## Brain lipid levels across the hibernation cycle in Syrian hamsters (negative-ion mode)

Adult male Syrian hamsters were either kept at normal temperature or induced to hibernate by gradually lowering the temperature and shortening the photoperiod. The hibernating animals were killed either in late torpor, a state of deep hypothermia with suppressed metabolism, or after being rewarmed to arousal. Lipids from whole right brain hemispheres were profiled by liquid chromatography–tandem mass spectrometry in negative-ion mode.

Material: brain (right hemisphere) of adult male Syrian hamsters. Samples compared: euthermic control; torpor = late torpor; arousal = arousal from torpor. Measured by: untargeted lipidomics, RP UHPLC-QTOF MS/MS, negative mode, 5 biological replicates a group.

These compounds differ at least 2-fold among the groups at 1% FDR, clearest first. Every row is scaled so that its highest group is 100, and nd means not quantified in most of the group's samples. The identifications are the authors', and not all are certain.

LPMeOH 18:1: euthermic control = 33, torpor = 100, arousal = 21; LPMeOH 16:0: euthermic control = 28, torpor = 100, arousal = 25; LPMeOH 18:0: euthermic control = 50, torpor = 100, arousal = 29; PA 16:0_18:0: euthermic control = 100, torpor = 26, arousal = 79; PI 18:0_20:4: euthermic control = 100, torpor = 29, arousal = 30; PA 16:1_18:0: euthermic control = 100, torpor = 30, arousal = 86; DG 16:0_20:4: euthermic control = 59, torpor = 40, arousal = 100.

Three lysophosphatidylmethanol species (LPMeOH 16:0, 18:0 and 18:1) peak in torpor and are lower in both euthermic and aroused brains. Two phosphatidic acid species are lowest in torpor and largely recover on arousal, whereas PI 18:0_20:4 is lower in both torpor and arousal than in euthermic controls. Phosphatidylmethanols can arise from phospholipase D acting on phospholipids in methanol, so some of this signal may form during extraction.